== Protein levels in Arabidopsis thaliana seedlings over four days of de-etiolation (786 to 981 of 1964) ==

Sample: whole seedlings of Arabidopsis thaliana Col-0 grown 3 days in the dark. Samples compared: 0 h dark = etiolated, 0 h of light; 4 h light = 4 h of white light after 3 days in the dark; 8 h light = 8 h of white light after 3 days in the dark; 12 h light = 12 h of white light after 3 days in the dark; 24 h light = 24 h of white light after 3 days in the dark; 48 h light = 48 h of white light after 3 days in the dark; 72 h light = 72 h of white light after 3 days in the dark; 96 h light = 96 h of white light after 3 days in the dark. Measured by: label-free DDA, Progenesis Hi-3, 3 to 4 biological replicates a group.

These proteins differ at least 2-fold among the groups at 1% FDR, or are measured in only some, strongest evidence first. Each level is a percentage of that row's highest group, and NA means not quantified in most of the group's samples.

gene,description,0 h dark,4 h light,8 h light,12 h light,24 h light,48 h light,72 h light,96 h light
GRH1,GRR1-like protein 1,100,86,73,66,42,26,48,32
EXLA1,Expansin-like A1,100,60,46,67,48,32,15,17
GCP1,Germination-specific cysteine protease 1,98,100,93,79,58,47,38,32
PIP2-4/PIP2-8,Probable aquaporin PIP2-4,93,100,80,87,59,43,30,37
MSRB1,"Peptide methionine sulfoxide reductase B1, chloroplastic",26,30,32,46,69,92,100,84
VHA-c''2/VHA-c''1,V-type proton ATPase subunit c''2,75,100,58,94,23,12,18,19
PI4KA1,Phosphatidylinositol 4-kinase alpha 1,20,16,9,25,32,24,77,100
At2g47710,Adenine nucleotide alpha hydrolases-like superfamily protein,6,46,22,63,76,89,100,98
MSSP1,Monosaccharide-sensing protein 1,100,99,87,73,55,44,39,36
CYFBP,"Fructose-1,6-bisphosphatase, cytosolic",36,37,42,46,65,97,100,95
PSA3,"Photosystem I assembly factor PSA3, chloroplastic",32,31,36,46,70,85,100,98
At1g01080,RNA-binding (RRM/RBD/RNP motifs) family protein,23,22,32,35,52,76,100,93
GLCNAC1PUT1,UDP-N-acetylglucosamine diphosphorylase 1,100,80,65,71,57,46,35,29
At2g44210,At2g44210/F4I1.2,25,28,28,35,60,76,100,92
PRS1,"Ribose-phosphate pyrophosphokinase 1, chloroplastic",16,21,35,31,88,100,94,71
AKHSDH2,"Bifunctional aspartokinase/homoserine dehydrogenase 2, chloroplastic",18,30,36,29,33,63,81,100
TOL5,TOM1-like protein 5,100,99,92,94,81,44,48,20
At5g59540/At5g43440/At5g59530,1-aminocyclopropane-1-carboxylate oxidase homolog 12,26,31,35,43,64,47,94,100
CCB1,"Protein COFACTOR ASSEMBLY OF COMPLEX C SUBUNIT B CCB1, chloroplastic",11,6,5,8,9,32,53,100
RPL35B/RPL35C/RPL35D,Large ribosomal subunit protein uL29y,22,33,29,35,35,79,84,100
TOC33,"Translocase of chloroplast 33, chloroplastic",37,46,51,52,67,97,100,95
At2g36290,Alpha/beta-Hydrolases superfamily protein,17,21,36,27,55,68,93,100
At4g29270,Acid phosphatase,100,96,95,88,81,63,44,35
PNSL1,"Photosynthetic NDH subunit of lumenal location 1, chloroplastic",22,28,30,27,41,74,86,100
TSB1,"Tryptophan synthase beta chain 1, chloroplastic",41,47,44,49,53,74,89,100
CBL2,Calcineurin B-like protein 2,100,98,98,89,83,34,35,27
AT2G29540.1,,100,89,98,95,72,57,23,21
HSP90-5,"Heat shock protein 90-5, chloroplastic",32,39,45,50,79,100,90,91
FKBP18,"Peptidyl-prolyl cis-trans isomerase FKBP18, chloroplastic",16,19,20,21,33,72,74,100
CRRSP38,Cysteine-rich repeat secretory protein 38,24,24,26,29,54,100,97,32
CCaP1,Cytosolic calcium-binding protein 1,100,92,87,80,54,43,33,31
GATB,"Glutamyl-tRNA(Gln) amidotransferase subunit B, chloroplastic/mitochondrial",27,34,41,39,67,99,100,91
At5g27410,Branched-chain-amino-acid aminotransferase-like protein 2,100,85,82,81,59,42,38,34
PED1,"3-ketoacyl-CoA thiolase 2, peroxisomal",86,90,100,92,79,52,45,37
FKBP13,"Peptidyl-prolyl cis-trans isomerase FKBP13, chloroplastic",34,37,43,47,64,90,100,100
rpoC1,DNA-directed RNA polymerase subunit beta',19,33,33,40,66,100,80,59
At5g66470,"GTPase ERA-like, chloroplastic",20,38,31,44,75,100,79,69
REC3,Protein REDUCED CHLOROPLAST COVERAGE 3,20,34,57,68,98,100,73,73
TAF9,Transcription initiation factor TFIID subunit 9,27,24,31,32,29,8,80,100
At2g35410,Putative chloroplast RNA binding protein,32,33,42,39,68,92,100,100
At3g17930,DAC,9,17,15,13,21,76,68,100
LHCB4.3,"Chlorophyll a-b binding protein CP29.3, chloroplastic",12,17,20,15,45,76,100,66
At1g33810,Uncharacterized protein,28,28,43,42,57,100,79,84
GAPCP2,"Glyceraldehyde-3-phosphate dehydrogenase GAPCP2, chloroplastic",100,75,84,78,61,54,34,28
MFP2,Peroxisomal fatty acid beta-oxidation multifunctional protein MFP2,86,97,88,100,64,34,34,28
CRD,12S seed storage protein CRD,70,54,100,93,23,19,12,14
AT1G06850.1,,98,100,86,84,49,19,36,43
ABCI7,"Protein ABCI7, chloroplastic",35,36,42,41,63,85,100,92
rps3,Small ribosomal subunit protein uS3c,19,30,31,40,70,96,100,96
ABC1K3,"Protein ACTIVITY OF BC1 COMPLEX KINASE 3, chloroplastic",12,22,21,29,64,83,81,100
At1g05350,Ubiquitin-like modifier-activating enzyme 5,87,90,100,88,55,43,30,25
CSLD3,Cellulose synthase-like protein D3,100,81,62,80,36,27,19,17
AT4G17140.1,,44,100,69,51,54,32,12,15
XTH24,Xyloglucan endotransglucosylase/hydrolase protein 24,100,92,86,74,89,68,34,28
SBE2.1,"1,4-alpha-glucan-branching enzyme 2-1, chloroplastic/amyloplastic",22,20,33,26,39,45,94,100
XTH25,Probable xyloglucan endotransglucosylase/hydrolase protein 25,100,70,87,60,36,41,23,31
At4g24930,"Thylakoid lumenal 17.9 kDa protein, chloroplastic",36,34,41,40,54,80,100,97
PAP13,"Probable plastid-lipid-associated protein 13, chloroplastic",33,33,46,46,70,100,90,86
OFUT15/OFUT2,O-fucosyltransferase 15,100,71,80,80,51,15,69,6
COR15A,"Protein COLD-REGULATED 15A, chloroplastic",10,7,6,11,4,3,100,39
AT5G14030.1,,99,100,97,77,56,52,39,35
At2g25830,Probable transcriptional regulatory protein At2g25830,26,28,33,36,56,80,82,100
At3g08943,ARM repeat superfamily protein,38,45,36,45,48,79,81,100
At1g21660,AT1G21660 protein,36,30,37,32,35,51,72,100
PVA22,Vesicle-associated protein 2-2,15,16,13,14,12,16,29,100
PDX2,Probable pyridoxal 5'-phosphate synthase subunit PDX2,13,27,23,18,30,95,100,90
G6PD1,"Glucose-6-phosphate 1-dehydrogenase 1, chloroplastic",34,37,43,40,64,74,100,100
PNSL2,"Photosynthetic NDH subunit of lumenal location 2, chloroplastic",13,10,11,10,18,37,100,64
GSTU5,Glutathione S-transferase U5,50,60,87,80,100,84,40,32
SS4,"Probable starch synthase 4, chloroplastic/amyloplastic",23,19,27,33,53,79,100,94
PVA21,Vesicle-associated protein 2-1,88,100,87,78,43,38,31,34
CRK34/CRK14/CRK25/…,Cysteine-rich receptor-like protein kinase 34,90,100,6,80,5,22,21,11
At4g01037,"Protein WHAT'S THIS FACTOR 1 homolog, chloroplastic",6,25,21,14,54,71,100,35
ELI5,Phenylacetaldehyde synthase,20,30,18,14,16,11,73,100
ENT1,Equilibrative nucleotide transporter 1,95,100,93,96,68,46,38,35
RTNLB1,Reticulon-like protein B1,93,100,95,87,54,36,38,36
IMPL1,"Phosphatase IMPL1, chloroplastic",20,28,29,13,57,72,100,97
THE1,Receptor-like protein kinase THESEUS 1,100,69,77,56,39,30,23,21
GAUT4,Probable galacturonosyltransferase 4,100,92,100,82,50,38,50,28
GRXC1,Glutaredoxin-C1,100,85,96,82,63,54,43,39
GER3,Germin-like protein subfamily 3 member 3,21,31,36,43,67,100,82,75
At4g36190,At4g36190,98,85,100,98,87,81,53,43
OASB,"Cysteine synthase, chloroplastic/chromoplastic",27,31,32,33,50,76,89,100
AT1G56050.1,,23,24,30,34,58,76,95,100
LRR-RLK/PBL4/PBL18/…,Probable leucine-rich repeat receptor-like serine/threonine-protein kinase At3g14840,96,100,81,92,74,56,38,34
SETH3,Probable arabinose 5-phosphate isomerase,84,100,68,75,21,21,NA,10
IPMS2,"2-isopropylmalate synthase 2, chloroplastic",32,38,46,41,58,82,87,100
CRB,12S seed storage protein CRB,49,42,100,84,15,18,12,21
AGD6,Probable ADP-ribosylation factor GTPase-activating protein AGD6,94,93,100,86,59,27,34,35
CLPB1/CLPB2,Chaperone protein ClpB1,95,93,100,88,67,55,34,32
ACP4,"Acyl carrier protein 4, chloroplastic",33,33,36,42,69,86,95,100
At4g09750,NAD(P)-binding Rossmann-fold superfamily protein,13,12,22,56,73,94,91,100
At3g58140,"Phenylalanine--tRNA ligase, chloroplastic/mitochondrial",37,39,39,36,50,70,90,100
Y3IP1,"Ycf3-interacting protein 1, chloroplastic",43,35,47,46,59,83,97,100
BAM5,Beta-amylase 5,98,74,95,100,49,41,14,22
AIG2LC,AIG2-like protein C,31,29,37,37,41,48,88,100
ATS1,"Glycerol-3-phosphate acyltransferase, chloroplastic",32,40,57,47,77,87,93,100
At1g32160,At1g32160/F3C3_6,100,79,99,86,55,34,35,32
PHOT2,Phototropin-2,17,20,27,18,49,83,100,93
At1g33590,Leucine-rich repeat (LRR) family protein,39,56,49,51,78,97,98,100
SPPA,"Serine protease SPPA, chloroplastic",32,38,38,39,69,66,100,98
PMDH1,"Malate dehydrogenase 1, peroxisomal",82,80,100,93,81,52,43,37
LKR/SDH,Alpha-aminoadipic semialdehyde synthase,32,89,74,100,68,80,42,6
HISN5A,"Imidazoleglycerol-phosphate dehydratase 1, chloroplastic",58,67,100,46,48,21,27,19
At2g19940,"Probable N-acetyl-gamma-glutamyl-phosphate reductase, chloroplastic",34,39,47,48,59,80,88,100
At3g26450,"Major latex protein, putative",40,46,61,62,68,87,91,100
WDL3,Protein WVD2-like 3,17,13,12,15,20,19,100,26
At4g24090,Uncharacterized protein AT4g24090,39,36,36,31,45,65,81,100
At2g34700,Pollen Ole e 1 allergen and extensin family protein,89,78,100,90,84,70,50,35
PIMT1,Protein-L-isoaspartate O-methyltransferase 1,100,82,93,79,68,53,41,37
HP30-2,Chloroplastic import inner membrane translocase subunit HP30-2,21,32,25,30,48,65,100,90
APA2,Aspartic proteinase A2,65,74,100,86,46,41,29,29
FSD2,"Superoxide dismutase [Fe] 2, chloroplastic",34,38,45,48,68,62,100,99
RRP6L2,Protein RRP6-like 2,83,41,43,100,31,7,31,38
At1g60970,Coatomer subunit zeta-1,100,99,92,93,84,65,35,16
TIL,Temperature-induced lipocalin-1,92,84,93,100,82,47,47,40
At3g58610,"Ketol-acid reductoisomerase, chloroplastic",43,46,49,50,69,96,95,100
RZ1A,Glycine-rich RNA-binding protein RZ1A,82,72,85,100,39,25,76,81
At1g76060,Uncharacterized protein At1g76060,100,61,89,79,34,60,15,12
FAD6,"Omega-6 fatty acid desaturase, chloroplastic",40,35,43,36,73,88,96,100
UXT3,UDP-xylose transporter 3,100,86,71,70,45,33,23,23
LEA46,Late embryogenesis abundant protein 46,72,71,90,100,77,35,23,16
GMD1,"GDP-mannose 4,6 dehydratase 1",100,75,59,59,33,27,33,19
rpoA,DNA-directed RNA polymerase subunit alpha,23,34,37,39,63,100,87,89
RPS20,Small ribosomal subunit protein bS20c,31,33,43,50,47,76,99,100
CCaP3,Cytosolic calcium-binding protein 3,100,78,77,78,51,39,26,29
At3g20680,(thale cress) hypothetical protein,14,18,9,21,33,39,62,100
INVB,Probable alkaline/neutral invertase B,66,100,61,63,39,34,16,12
TUBB1,Tubulin beta-1 chain,100,77,63,52,25,24,33,26
ASP3,"Aspartate aminotransferase 3, chloroplastic",93,100,81,81,50,35,31,27
CSY3,"Citrate synthase 3, peroxisomal",94,89,97,100,69,53,47,37
APS2,ATP sulfurylase 2,35,37,39,40,46,52,74,100
At3g05190,Branched-chain-amino-acid aminotransferase-like protein 1,99,93,100,94,63,37,28,30
RPS27AA,Ubiquitin-ribosomal protein eS31z fusion protein,95,100,92,85,65,55,44,42
CYSC1,"Bifunctional L-3-cyanoalanine synthase/cysteine synthase C1, mitochondrial",36,39,37,42,52,69,93,100
RUB1/RUB2/UBQ12/…,Ubiquitin-NEDD8-like protein RUB1,95,100,92,85,65,55,44,42
GSH2,"Glutathione synthetase, chloroplastic",31,44,36,39,42,63,75,100
At3g15280,(thale cress) hypothetical protein,100,89,86,84,53,26,27,21
AT1G19900.1,,100,73,72,39,51,33,18,9
At3g28220,AT3g28220/T19D11_3,13,18,16,19,11,18,36,100
At5g44380/At5g44400/FOX4,Berberine bridge enzyme-like 24,100,88,77,81,68,68,46,38
SBTI1.1,Subtilisin-like protease SBT1.1,100,81,78,89,68,72,42,35
PPC2,Phosphoenolpyruvate carboxylase 2,35,34,34,31,41,64,86,100
At3g17330,YTH domain-containing family protein,14,21,27,37,65,77,100,95
PNP1,"Polyribonucleotide nucleotidyltransferase 1, chloroplastic",35,35,38,44,73,87,100,95
At1g78820,EP1-like glycoprotein 1,21,25,47,50,76,99,100,88
ANN3,Annexin D3,100,93,86,77,65,25,28,43
AT3G07720.1,,41,46,49,50,62,69,90,100
CLPR2,"ATP-dependent Clp protease proteolytic subunit-related protein 2, chloroplastic",37,27,36,39,61,64,95,100
TBL45,Protein trichome birefringence-like 45,21,36,18,14,90,100,90,48
FKBP12,Peptidyl-prolyl cis-trans isomerase FKBP12,100,77,76,63,45,31,33,32
LTD,Protein LHCP TRANSLOCATION DEFECT,45,46,43,40,64,100,99,93
At5g64380,fructose-bisphosphatase,70,73,75,64,68,100,20,21
EM6,Em-like protein GEA6,71,63,78,100,25,14,10,22
NUDT1,Nudix hydrolase 1,100,93,94,87,47,40,41,34
HSK,Homoserine kinase,44,44,46,44,57,75,99,100
RPN1B,26S proteasome non-ATPase regulatory subunit 2 homolog B,97,100,77,89,57,17,21,55
EDD1,"Glycine--tRNA ligase, chloroplastic/mitochondrial 2",45,43,39,50,70,92,100,99
ACX2,"Acyl-coenzyme A oxidase 2, peroxisomal",100,86,82,78,61,42,34,28
GAMMA-ADR,AP-1 complex subunit gamma-1,82,100,92,64,70,71,16,29
AAO4,Aldehyde oxidase 4,93,84,100,76,67,60,40,33
AT1G51850.2,,38,100,35,33,9,15,77,67
At5g43390,Plant/T31B5-30 protein,100,47,51,68,28,7,19,20
ENGASE1/ENGASE2,Cytosolic endo-beta-N-acetylglucosaminidase 1,100,100,85,92,70,53,26,27
FLR1,Leucine-rich repeat protein FLOR 1,100,92,100,88,71,62,33,30
HIPL2,HIPL2 protein,40,19,33,32,41,53,99,100
CLPB3,"Chaperone protein ClpB3, chloroplastic",31,32,36,38,64,94,54,100
PREP1,"Presequence protease 1, chloroplastic/mitochondrial",36,36,43,46,70,98,90,100
SPS1,Sucrose-phosphate synthase 1,89,83,100,69,73,55,18,31
IPMS1,"2-isopropylmalate synthase 1, chloroplastic",38,43,47,47,65,90,87,100
GSTU26,Glutathione S-transferase U26,100,97,90,94,69,58,47,35
VTE4,"Tocopherol O-methyltransferase, chloroplastic",100,96,96,93,55,42,45,46
APX6,Putative L-ascorbate peroxidase 6,36,39,48,49,86,98,100,90
At1g10580,Pre-mRNA-processing factor 17,79,79,100,97,56,48,15,41
DJ1F,DJ-1 protein homolog F,10,15,11,11,46,11,29,100
CAC2,"Biotin carboxylase, chloroplastic",42,44,43,39,52,68,72,100
At1g48210,Protein kinase superfamily protein,98,70,90,100,78,69,16,19
At5g38840,FHA domain-containing protein,41,38,36,30,26,17,100,75
SRK2F,Serine/threonine-protein kinase SRK2F,86,100,71,76,55,28,22,20
LCAT3,Phospholipase A(1) LCAT3,98,84,100,87,68,26,30,39
At4g36530,AT4G36530 protein,19,16,16,17,59,99,98,100
At1g67280,"Probable lactoylglutathione lyase, chloroplastic",43,45,53,49,75,100,87,88
NMT3,Phosphoethanolamine N-methyltransferase 3,20,32,26,29,15,15,50,100
CPN10-2,"10 kDa chaperonin 2, chloroplastic",41,38,49,52,74,100,88,70
At1g32710,Putative cytochrome c oxidase subunit 6b-like,85,56,65,100,27,18,17,11
ASB1,"Anthranilate synthase beta subunit 1, chloroplastic",33,39,30,33,42,54,89,100
At5g45510,Probable disease resistance protein At5g45510,100,92,81,77,54,38,26,34
PTC52,"Protochlorophyllide-dependent translocon component 52, chloroplastic",24,33,36,38,62,100,92,97
PPD5,"PsbP domain-containing protein 5, chloroplastic",39,36,49,52,82,100,95,98
AT5G42760.1,,22,32,47,46,73,97,98,100
XEG113,Arabinosyltransferase XEG113,100,72,66,51,33,36,30,20
TPLATE,Protein TPLATE,47,86,50,40,54,100,10,39
ACA1,"Alpha carbonic anhydrase 1, chloroplastic",5,9,29,12,100,52,37,26
At1g33600,Leucine-rich repeat (LRR) family protein,32,27,31,30,50,90,85,100
At5g03900,"Uncharacterized protein At5g03900, chloroplastic",24,32,38,28,70,81,100,96
At1g53070,Lectin-like protein At1g53070,100,85,87,84,66,60,41,38